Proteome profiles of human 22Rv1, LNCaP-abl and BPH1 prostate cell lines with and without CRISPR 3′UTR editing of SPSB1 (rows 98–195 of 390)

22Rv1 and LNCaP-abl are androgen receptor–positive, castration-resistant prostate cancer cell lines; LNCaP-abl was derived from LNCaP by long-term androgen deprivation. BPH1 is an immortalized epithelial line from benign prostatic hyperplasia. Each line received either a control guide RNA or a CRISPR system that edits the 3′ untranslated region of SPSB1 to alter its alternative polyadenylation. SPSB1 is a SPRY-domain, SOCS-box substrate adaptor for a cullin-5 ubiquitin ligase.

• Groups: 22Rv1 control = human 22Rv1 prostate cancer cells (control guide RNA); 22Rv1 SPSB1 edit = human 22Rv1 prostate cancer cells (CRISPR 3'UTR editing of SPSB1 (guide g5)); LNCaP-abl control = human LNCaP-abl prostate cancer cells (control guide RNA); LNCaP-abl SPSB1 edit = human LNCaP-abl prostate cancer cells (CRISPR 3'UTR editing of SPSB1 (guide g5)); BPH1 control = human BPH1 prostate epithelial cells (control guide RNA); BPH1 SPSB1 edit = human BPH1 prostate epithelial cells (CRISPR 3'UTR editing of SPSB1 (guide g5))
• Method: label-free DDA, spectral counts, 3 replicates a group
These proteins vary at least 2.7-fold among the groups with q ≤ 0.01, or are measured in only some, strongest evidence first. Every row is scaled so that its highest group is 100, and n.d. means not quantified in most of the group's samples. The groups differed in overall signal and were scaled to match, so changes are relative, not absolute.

Tubulin alpha-1C chain (TUBA1C): 22Rv1 control = 6, 22Rv1 SPSB1 edit = 7, LNCaP-abl control = 7, LNCaP-abl SPSB1 edit = 9, BPH1 control = 81, BPH1 SPSB1 edit = 100; Fatty acid-binding protein 5 (FABP5): 22Rv1 control = 94, 22Rv1 SPSB1 edit = 95, LNCaP-abl control = 82, LNCaP-abl SPSB1 edit = 100, BPH1 control = n.d., BPH1 SPSB1 edit = 22; U5 small nuclear ribonucleoprotein 200 kDa helicase (SNRNP200): 22Rv1 control = 87, 22Rv1 SPSB1 edit = 74, LNCaP-abl control = 100, LNCaP-abl SPSB1 edit = 80, BPH1 control = 62, BPH1 SPSB1 edit = 17; Integrin beta-4 (ITGB4): 22Rv1 control = n.d., 22Rv1 SPSB1 edit = n.d., LNCaP-abl control = n.d., LNCaP-abl SPSB1 edit = n.d., BPH1 control = 100, BPH1 SPSB1 edit = 6; Enhancer of mRNA-decapping protein 4 (EDC4): 22Rv1 control = 82, 22Rv1 SPSB1 edit = 100, LNCaP-abl control = 63, LNCaP-abl SPSB1 edit = 97, BPH1 control = 11, BPH1 SPSB1 edit = 17; WD repeat-containing protein 43 (WDR43): 22Rv1 control = 79, 22Rv1 SPSB1 edit = 73, LNCaP-abl control = 40, LNCaP-abl SPSB1 edit = 23, BPH1 control = 99, BPH1 SPSB1 edit = 100; Mediator of DNA damage checkpoint protein 1 (MDC1): 22Rv1 control = 88, 22Rv1 SPSB1 edit = 100, LNCaP-abl control = 67, LNCaP-abl SPSB1 edit = 82, BPH1 control = n.d., BPH1 SPSB1 edit = 13; Cytoplasmic dynein 1 heavy chain 1 (DYNC1H1): 22Rv1 control = 59, 22Rv1 SPSB1 edit = 68, LNCaP-abl control = 100, LNCaP-abl SPSB1 edit = 89, BPH1 control = 18, BPH1 SPSB1 edit = 33; Pre-mRNA-processing-splicing factor 8 (PRPF8): 22Rv1 control = 52, 22Rv1 SPSB1 edit = 43, LNCaP-abl control = 100, LNCaP-abl SPSB1 edit = 69, BPH1 control = 66, BPH1 SPSB1 edit = 15; Glutamine--fructose-6-phosphate aminotransferase [isomerizing] 1 (GFPT1): 22Rv1 control = 10, 22Rv1 SPSB1 edit = 10, LNCaP-abl control = 100, LNCaP-abl SPSB1 edit = 49, BPH1 control = 12, BPH1 SPSB1 edit = 26; D-3-phosphoglycerate dehydrogenase (PHGDH): 22Rv1 control = 98, 22Rv1 SPSB1 edit = 100, LNCaP-abl control = 88, LNCaP-abl SPSB1 edit = 83, BPH1 control = 26, BPH1 SPSB1 edit = 28; BOS complex subunit NCLN (NCLN): 22Rv1 control = 18, 22Rv1 SPSB1 edit = 18, LNCaP-abl control = 18, LNCaP-abl SPSB1 edit = 21, BPH1 control = 100, BPH1 SPSB1 edit = 89; Elongation factor G, mitochondrial (GFM1): 22Rv1 control = 12, 22Rv1 SPSB1 edit = 13, LNCaP-abl control = 9, LNCaP-abl SPSB1 edit = n.d., BPH1 control = 100, BPH1 SPSB1 edit = 72; FAS-associated factor 2 (FAF2): 22Rv1 control = 40, 22Rv1 SPSB1 edit = 14, LNCaP-abl control = 52, LNCaP-abl SPSB1 edit = 32, BPH1 control = 100, BPH1 SPSB1 edit = 68; Calpain small subunit 1 (CAPNS1): 22Rv1 control = 11, 22Rv1 SPSB1 edit = 11, LNCaP-abl control = 22, LNCaP-abl SPSB1 edit = 32, BPH1 control = 69, BPH1 SPSB1 edit = 100; S-adenosylmethionine synthase isoform type-2 (MAT2A): 22Rv1 control = 94, 22Rv1 SPSB1 edit = 100, LNCaP-abl control = 32, LNCaP-abl SPSB1 edit = 31, BPH1 control = 28, BPH1 SPSB1 edit = 37; Amino acid transporter heavy chain SLC3A2 (SLC3A2): 22Rv1 control = 34, 22Rv1 SPSB1 edit = 35, LNCaP-abl control = 33, LNCaP-abl SPSB1 edit = 29, BPH1 control = 89, BPH1 SPSB1 edit = 100; Cytosol aminopeptidase (LAP3): 22Rv1 control = 100, 22Rv1 SPSB1 edit = 90, LNCaP-abl control = 47, LNCaP-abl SPSB1 edit = 29, BPH1 control = n.d., BPH1 SPSB1 edit = 13; Cytochrome c oxidase subunit 6B1 (COX6B1): 22Rv1 control = 93, 22Rv1 SPSB1 edit = 100, LNCaP-abl control = 54, LNCaP-abl SPSB1 edit = 53, BPH1 control = 23, BPH1 SPSB1 edit = 23; Heat shock-related 70 kDa protein 2 (HSPA2): 22Rv1 control = 48, 22Rv1 SPSB1 edit = 100, LNCaP-abl control = 17, LNCaP-abl SPSB1 edit = 86, BPH1 control = n.d., BPH1 SPSB1 edit = 22; Mannosyl-oligosaccharide glucosidase (MOGS): 22Rv1 control = 20, 22Rv1 SPSB1 edit = 14, LNCaP-abl control = 13, LNCaP-abl SPSB1 edit = 19, BPH1 control = 100, BPH1 SPSB1 edit = 53; Lon protease homolog, mitochondrial (LONP1): 22Rv1 control = 100, 22Rv1 SPSB1 edit = 77, LNCaP-abl control = 79, LNCaP-abl SPSB1 edit = 31, BPH1 control = 19, BPH1 SPSB1 edit = n.d.; Structural maintenance of chromosomes protein 1A (SMC1A): 22Rv1 control = 100, 22Rv1 SPSB1 edit = 95, LNCaP-abl control = 82, LNCaP-abl SPSB1 edit = 60, BPH1 control = 7, BPH1 SPSB1 edit = n.d.; Catenin alpha-1 (CTNNA1): 22Rv1 control = 34, 22Rv1 SPSB1 edit = 31, LNCaP-abl control = 30, LNCaP-abl SPSB1 edit = 33, BPH1 control = 100, BPH1 SPSB1 edit = 84; Kinectin (KTN1): 22Rv1 control = 30, 22Rv1 SPSB1 edit = 33, LNCaP-abl control = 34, LNCaP-abl SPSB1 edit = 35, BPH1 control = 100, BPH1 SPSB1 edit = 94.
Thioredoxin-related transmembrane protein 1 (TMX1): 22Rv1 control = 28, 22Rv1 SPSB1 edit = 28, LNCaP-abl control = 34, LNCaP-abl SPSB1 edit = 20, BPH1 control = 100, BPH1 SPSB1 edit = 93; Heat shock 70 kDa protein 4L (HSPA4L): 22Rv1 control = 100, 22Rv1 SPSB1 edit = 99, LNCaP-abl control = 82, LNCaP-abl SPSB1 edit = 94, BPH1 control = 15, BPH1 SPSB1 edit = n.d.; Nuclear pore complex protein Nup155 (NUP155): 22Rv1 control = 20, 22Rv1 SPSB1 edit = 15, LNCaP-abl control = 36, LNCaP-abl SPSB1 edit = 15, BPH1 control = 100, BPH1 SPSB1 edit = 89; Hsc70-interacting protein (ST13): 22Rv1 control = 91, 22Rv1 SPSB1 edit = 100, LNCaP-abl control = 83, LNCaP-abl SPSB1 edit = 88, BPH1 control = 30, BPH1 SPSB1 edit = 38; Aflatoxin B1 aldehyde reductase member 2 (AKR7A2): 22Rv1 control = 75, 22Rv1 SPSB1 edit = 70, LNCaP-abl control = 100, LNCaP-abl SPSB1 edit = 78, BPH1 control = 20, BPH1 SPSB1 edit = 14; Fructose-bisphosphate aldolase C (ALDOC): 22Rv1 control = 19, 22Rv1 SPSB1 edit = 79, LNCaP-abl control = 27, LNCaP-abl SPSB1 edit = 100, BPH1 control = 11, BPH1 SPSB1 edit = 23; 6-phosphogluconate dehydrogenase, decarboxylating (PGD): 22Rv1 control = 84, 22Rv1 SPSB1 edit = 83, LNCaP-abl control = 94, LNCaP-abl SPSB1 edit = 100, BPH1 control = 20, BPH1 SPSB1 edit = 26; Sarcoplasmic/endoplasmic reticulum calcium ATPase 2 (ATP2A2): 22Rv1 control = 24, 22Rv1 SPSB1 edit = 34, LNCaP-abl control = 31, LNCaP-abl SPSB1 edit = 36, BPH1 control = 100, BPH1 SPSB1 edit = 95; Hexokinase-1 (HK1): 22Rv1 control = 33, 22Rv1 SPSB1 edit = 31, LNCaP-abl control = 71, LNCaP-abl SPSB1 edit = 63, BPH1 control = 100, BPH1 SPSB1 edit = 96; Extended synaptotagmin-1 (ESYT1): 22Rv1 control = 17, 22Rv1 SPSB1 edit = 25, LNCaP-abl control = 33, LNCaP-abl SPSB1 edit = 16, BPH1 control = 100, BPH1 SPSB1 edit = 81; DNA repair protein RAD50 (RAD50): 22Rv1 control = 97, 22Rv1 SPSB1 edit = 100, LNCaP-abl control = 71, LNCaP-abl SPSB1 edit = 43, BPH1 control = 11, BPH1 SPSB1 edit = 13; Ras-related protein Rab-2A (RAB2A): 22Rv1 control = 25, 22Rv1 SPSB1 edit = 22, LNCaP-abl control = 49, LNCaP-abl SPSB1 edit = 57, BPH1 control = 94, BPH1 SPSB1 edit = 100; DnaJ homolog subfamily B member 11 (DNAJB11): 22Rv1 control = 22, 22Rv1 SPSB1 edit = 34, LNCaP-abl control = 26, LNCaP-abl SPSB1 edit = 41, BPH1 control = 95, BPH1 SPSB1 edit = 100; Calpain-1 catalytic subunit (CAPN1): 22Rv1 control = 9, 22Rv1 SPSB1 edit = 9, LNCaP-abl control = 17, LNCaP-abl SPSB1 edit = 9, BPH1 control = 75, BPH1 SPSB1 edit = 100; ADP-ribosylation factor-like protein 8B (ARL8B): 22Rv1 control = 25, 22Rv1 SPSB1 edit = 27, LNCaP-abl control = 26, LNCaP-abl SPSB1 edit = 44, BPH1 control = 76, BPH1 SPSB1 edit = 100; N-alpha-acetyltransferase 10 (NAA10): 22Rv1 control = 98, 22Rv1 SPSB1 edit = 100, LNCaP-abl control = 86, LNCaP-abl SPSB1 edit = 97, BPH1 control = 28, BPH1 SPSB1 edit = 24; NAD-dependent malic enzyme, mitochondrial (ME2): 22Rv1 control = 20, 22Rv1 SPSB1 edit = 17, LNCaP-abl control = 31, LNCaP-abl SPSB1 edit = 24, BPH1 control = 100, BPH1 SPSB1 edit = 92; High mobility group protein B2 (HMGB2): 22Rv1 control = 100, 22Rv1 SPSB1 edit = 96, LNCaP-abl control = 85, LNCaP-abl SPSB1 edit = 60, BPH1 control = 23, BPH1 SPSB1 edit = 24; Glutamine amidotransferase-like class 1 domain-containing protein 3, mitochondrial (GATD3): 22Rv1 control = 100, 22Rv1 SPSB1 edit = 97, LNCaP-abl control = 83, LNCaP-abl SPSB1 edit = 61, BPH1 control = 20, BPH1 SPSB1 edit = n.d.; Nuclear mitotic apparatus protein 1 (NUMA1): 22Rv1 control = 91, 22Rv1 SPSB1 edit = 100, LNCaP-abl control = 70, LNCaP-abl SPSB1 edit = 61, BPH1 control = 18, BPH1 SPSB1 edit = 15; Double-strand break repair protein MRE11 (MRE11): 22Rv1 control = 100, 22Rv1 SPSB1 edit = 99, LNCaP-abl control = 50, LNCaP-abl SPSB1 edit = 47, BPH1 control = n.d., BPH1 SPSB1 edit = 15; Histone H1.10 (H1-10): 22Rv1 control = 100, 22Rv1 SPSB1 edit = 98, LNCaP-abl control = 49, LNCaP-abl SPSB1 edit = 56, BPH1 control = 36, BPH1 SPSB1 edit = 31; Drebrin-like protein (DBNL): 22Rv1 control = 81, 22Rv1 SPSB1 edit = 100, LNCaP-abl control = 38, LNCaP-abl SPSB1 edit = 47, BPH1 control = n.d., BPH1 SPSB1 edit = 13; Ran-specific GTPase-activating protein (RANBP1): 22Rv1 control = 84, 22Rv1 SPSB1 edit = 100, LNCaP-abl control = 83, LNCaP-abl SPSB1 edit = 94, BPH1 control = 27, BPH1 SPSB1 edit = 22; Glycine--tRNA ligase (GARS1): 22Rv1 control = 91, 22Rv1 SPSB1 edit = 91, LNCaP-abl control = 100, LNCaP-abl SPSB1 edit = 74, BPH1 control = 22, BPH1 SPSB1 edit = 35.
Hsp70-binding protein 1 (HSPBP1): 22Rv1 control = 32, 22Rv1 SPSB1 edit = 63, LNCaP-abl control = 49, LNCaP-abl SPSB1 edit = 100, BPH1 control = 13, BPH1 SPSB1 edit = 26; Peptidyl-prolyl cis-trans isomerase B (PPIB): 22Rv1 control = 30, 22Rv1 SPSB1 edit = 31, LNCaP-abl control = 36, LNCaP-abl SPSB1 edit = 46, BPH1 control = 91, BPH1 SPSB1 edit = 100; RNA-binding protein 15 (RBM15): 22Rv1 control = 100, 22Rv1 SPSB1 edit = 95, LNCaP-abl control = 16, LNCaP-abl SPSB1 edit = 24, BPH1 control = n.d., BPH1 SPSB1 edit = n.d.; Leucine--tRNA ligase, cytoplasmic (LARS1): 22Rv1 control = 100, 22Rv1 SPSB1 edit = 80, LNCaP-abl control = 94, LNCaP-abl SPSB1 edit = 72, BPH1 control = 36, BPH1 SPSB1 edit = 37; Ras GTPase-activating-like protein IQGAP1 (IQGAP1): 22Rv1 control = 35, 22Rv1 SPSB1 edit = 31, LNCaP-abl control = 64, LNCaP-abl SPSB1 edit = 50, BPH1 control = 84, BPH1 SPSB1 edit = 100; Guanine nucleotide-binding protein-like 1 (GNL1): 22Rv1 control = 86, 22Rv1 SPSB1 edit = 100, LNCaP-abl control = 53, LNCaP-abl SPSB1 edit = 94, BPH1 control = n.d., BPH1 SPSB1 edit = 20; Signal recognition particle receptor subunit alpha (SRPRA): 22Rv1 control = 14, 22Rv1 SPSB1 edit = 23, LNCaP-abl control = 32, LNCaP-abl SPSB1 edit = 45, BPH1 control = 100, BPH1 SPSB1 edit = 72; 26S proteasome non-ATPase regulatory subunit 2 (PSMD2): 22Rv1 control = 37, 22Rv1 SPSB1 edit = 38, LNCaP-abl control = 45, LNCaP-abl SPSB1 edit = 55, BPH1 control = 93, BPH1 SPSB1 edit = 100; Radixin (RDX): 22Rv1 control = 92, 22Rv1 SPSB1 edit = 100, LNCaP-abl control = 64, LNCaP-abl SPSB1 edit = 80, BPH1 control = 13, BPH1 SPSB1 edit = 19; Actin-related protein 2/3 complex subunit 2 (ARPC2): 22Rv1 control = 23, 22Rv1 SPSB1 edit = 23, LNCaP-abl control = 47, LNCaP-abl SPSB1 edit = 46, BPH1 control = 86, BPH1 SPSB1 edit = 100; Delta-1-pyrroline-5-carboxylate synthase (ALDH18A1): 22Rv1 control = 100, 22Rv1 SPSB1 edit = 84, LNCaP-abl control = 87, LNCaP-abl SPSB1 edit = 89, BPH1 control = 48, BPH1 SPSB1 edit = 30; Very-long-chain enoyl-CoA reductase (TECR): 22Rv1 control = 26, 22Rv1 SPSB1 edit = 28, LNCaP-abl control = 35, LNCaP-abl SPSB1 edit = 27, BPH1 control = 100, BPH1 SPSB1 edit = 68; Amidophosphoribosyltransferase (PPAT): 22Rv1 control = 100, 22Rv1 SPSB1 edit = 94, LNCaP-abl control = 39, LNCaP-abl SPSB1 edit = 20, BPH1 control = n.d., BPH1 SPSB1 edit = n.d.; ATP-dependent RNA helicase DDX42 (DDX42): 22Rv1 control = 100, 22Rv1 SPSB1 edit = 95, LNCaP-abl control = 27, LNCaP-abl SPSB1 edit = 19, BPH1 control = n.d., BPH1 SPSB1 edit = n.d.; Protein RRP5 homolog (PDCD11): 22Rv1 control = 100, 22Rv1 SPSB1 edit = 61, LNCaP-abl control = 36, LNCaP-abl SPSB1 edit = 15, BPH1 control = 28, BPH1 SPSB1 edit = 19; Dolichyl-diphosphooligosaccharide--protein glycosyltransferase subunit STT3A (STT3A): 22Rv1 control = 20, 22Rv1 SPSB1 edit = 10, LNCaP-abl control = 50, LNCaP-abl SPSB1 edit = 51, BPH1 control = 100, BPH1 SPSB1 edit = 89; HLA class I histocompatibility antigen, A alpha chain (HLA-A): 22Rv1 control = n.d., 22Rv1 SPSB1 edit = 20, LNCaP-abl control = n.d., LNCaP-abl SPSB1 edit = 13, BPH1 control = 100, BPH1 SPSB1 edit = 79; ATP-dependent DNA helicase Q1 (RECQL): 22Rv1 control = 24, 22Rv1 SPSB1 edit = 39, LNCaP-abl control = 55, LNCaP-abl SPSB1 edit = 55, BPH1 control = 85, BPH1 SPSB1 edit = 100; RNA-binding protein 12 (RBM12): 22Rv1 control = 100, 22Rv1 SPSB1 edit = 93, LNCaP-abl control = 86, LNCaP-abl SPSB1 edit = 70, BPH1 control = 20, BPH1 SPSB1 edit = 23; Nicotinamide phosphoribosyltransferase (NAMPT): 22Rv1 control = 34, 22Rv1 SPSB1 edit = 35, LNCaP-abl control = 36, LNCaP-abl SPSB1 edit = 33, BPH1 control = 81, BPH1 SPSB1 edit = 100; 116 kDa U5 small nuclear ribonucleoprotein component (EFTUD2): 22Rv1 control = 100, 22Rv1 SPSB1 edit = 95, LNCaP-abl control = 92, LNCaP-abl SPSB1 edit = 88, BPH1 control = 82, BPH1 SPSB1 edit = 32; Fumarate hydratase, mitochondrial (FH): 22Rv1 control = 57, 22Rv1 SPSB1 edit = 58, LNCaP-abl control = 30, LNCaP-abl SPSB1 edit = 23, BPH1 control = 100, BPH1 SPSB1 edit = 81; Vesicular integral-membrane protein VIP36 (LMAN2): 22Rv1 control = 21, 22Rv1 SPSB1 edit = 21, LNCaP-abl control = 40, LNCaP-abl SPSB1 edit = 46, BPH1 control = 100, BPH1 SPSB1 edit = 93; Protein ERGIC-53 (LMAN1): 22Rv1 control = 42, 22Rv1 SPSB1 edit = 24, LNCaP-abl control = 42, LNCaP-abl SPSB1 edit = 35, BPH1 control = 100, BPH1 SPSB1 edit = 73; Peptidyl-prolyl cis-trans isomerase H (PPIH): 22Rv1 control = 97, 22Rv1 SPSB1 edit = 93, LNCaP-abl control = 100, LNCaP-abl SPSB1 edit = 91, BPH1 control = 44, BPH1 SPSB1 edit = 30.
Ribonucleoside-diphosphate reductase large subunit (RRM1): 22Rv1 control = n.d., 22Rv1 SPSB1 edit = n.d., LNCaP-abl control = 28, LNCaP-abl SPSB1 edit = 77, BPH1 control = 72, BPH1 SPSB1 edit = 100; Macrophage migration inhibitory factor (MIF): 22Rv1 control = 100, 22Rv1 SPSB1 edit = 97, LNCaP-abl control = 85, LNCaP-abl SPSB1 edit = 86, BPH1 control = 32, BPH1 SPSB1 edit = 32; Actin-related protein 2/3 complex subunit 1A (A0A1W2PNV4): 22Rv1 control = n.d., 22Rv1 SPSB1 edit = 10, LNCaP-abl control = n.d., LNCaP-abl SPSB1 edit = n.d., BPH1 control = n.d., BPH1 SPSB1 edit = 100; Parkinson disease protein 7 (PARK7): 22Rv1 control = 93, 22Rv1 SPSB1 edit = 99, LNCaP-abl control = 95, LNCaP-abl SPSB1 edit = 100, BPH1 control = 30, BPH1 SPSB1 edit = 47; Synaptic vesicle membrane protein VAT-1 homolog (VAT1): 22Rv1 control = 82, 22Rv1 SPSB1 edit = 82, LNCaP-abl control = 99, LNCaP-abl SPSB1 edit = 100, BPH1 control = 25, BPH1 SPSB1 edit = 38; Replication factor C subunit 4 (RFC4): 22Rv1 control = 85, 22Rv1 SPSB1 edit = 66, LNCaP-abl control = 100, LNCaP-abl SPSB1 edit = 64, BPH1 control = 35, BPH1 SPSB1 edit = 12; Probable ATP-dependent RNA helicase DDX46 (DDX46): 22Rv1 control = 25, 22Rv1 SPSB1 edit = 39, LNCaP-abl control = 42, LNCaP-abl SPSB1 edit = 68, BPH1 control = 94, BPH1 SPSB1 edit = 100; Aldehyde dehydrogenase X, mitochondrial (ALDH1B1): 22Rv1 control = 100, 22Rv1 SPSB1 edit = 65, LNCaP-abl control = 27, LNCaP-abl SPSB1 edit = 18, BPH1 control = 34, BPH1 SPSB1 edit = n.d.; Glutaredoxin-3 (GLRX3): 22Rv1 control = 95, 22Rv1 SPSB1 edit = 75, LNCaP-abl control = 100, LNCaP-abl SPSB1 edit = 94, BPH1 control = 13, BPH1 SPSB1 edit = 54; Glucose-6-phosphate 1-dehydrogenase (G6PD): 22Rv1 control = 30, 22Rv1 SPSB1 edit = 29, LNCaP-abl control = 55, LNCaP-abl SPSB1 edit = 87, BPH1 control = 56, BPH1 SPSB1 edit = 100; Fatty acid synthase (FASN): 22Rv1 control = 47, 22Rv1 SPSB1 edit = 41, LNCaP-abl control = 100, LNCaP-abl SPSB1 edit = 96, BPH1 control = 31, BPH1 SPSB1 edit = 45; RPA-related protein RADX (RADX): 22Rv1 control = 69, 22Rv1 SPSB1 edit = 100, LNCaP-abl control = 31, LNCaP-abl SPSB1 edit = 15, BPH1 control = n.d., BPH1 SPSB1 edit = n.d.; Desmoglein-2 (DSG2): 22Rv1 control = n.d., 22Rv1 SPSB1 edit = n.d., LNCaP-abl control = n.d., LNCaP-abl SPSB1 edit = 11, BPH1 control = 100, BPH1 SPSB1 edit = 43; D-dopachrome decarboxylase (DDT): 22Rv1 control = 86, 22Rv1 SPSB1 edit = 89, LNCaP-abl control = 100, LNCaP-abl SPSB1 edit = 93, BPH1 control = 24, BPH1 SPSB1 edit = 37; Pyruvate dehydrogenase E1 component subunit beta, mitochondrial (PDHB): 22Rv1 control = 97, 22Rv1 SPSB1 edit = 100, LNCaP-abl control = 93, LNCaP-abl SPSB1 edit = 94, BPH1 control = 22, BPH1 SPSB1 edit = n.d.; Solute carrier family 7 member 5 (SLC7A5): 22Rv1 control = 18, 22Rv1 SPSB1 edit = 20, LNCaP-abl control = n.d., LNCaP-abl SPSB1 edit = n.d., BPH1 control = 100, BPH1 SPSB1 edit = 100; RNA-binding protein FXR1 (FXR1): 22Rv1 control = 13, 22Rv1 SPSB1 edit = n.d., LNCaP-abl control = 65, LNCaP-abl SPSB1 edit = 33, BPH1 control = 100, BPH1 SPSB1 edit = 72; Puromycin-sensitive aminopeptidase (NPEPPS): 22Rv1 control = 82, 22Rv1 SPSB1 edit = 70, LNCaP-abl control = 95, LNCaP-abl SPSB1 edit = 100, BPH1 control = 30, BPH1 SPSB1 edit = 46; RNA-binding protein EWS (EWSR1): 22Rv1 control = 100, 22Rv1 SPSB1 edit = 60, LNCaP-abl control = 50, LNCaP-abl SPSB1 edit = 28, BPH1 control = 30, BPH1 SPSB1 edit = 29; Dolichyl-diphosphooligosaccharide--protein glycosyltransferase subunit 1 (RPN1): 22Rv1 control = 37, 22Rv1 SPSB1 edit = 41, LNCaP-abl control = 44, LNCaP-abl SPSB1 edit = 51, BPH1 control = 100, BPH1 SPSB1 edit = 99; ADP-sugar pyrophosphatase (NUDT5): 22Rv1 control = 50, 22Rv1 SPSB1 edit = 56, LNCaP-abl control = 100, LNCaP-abl SPSB1 edit = 98, BPH1 control = 23, BPH1 SPSB1 edit = 23; Coatomer subunit beta (COPB1): 22Rv1 control = 26, 22Rv1 SPSB1 edit = 26, LNCaP-abl control = 31, LNCaP-abl SPSB1 edit = 42, BPH1 control = 73, BPH1 SPSB1 edit = 100; Phosphatidylethanolamine-binding protein 1 (PEBP1): 22Rv1 control = 70, 22Rv1 SPSB1 edit = 82, LNCaP-abl control = 91, LNCaP-abl SPSB1 edit = 100, BPH1 control = 34, BPH1 SPSB1 edit = 35.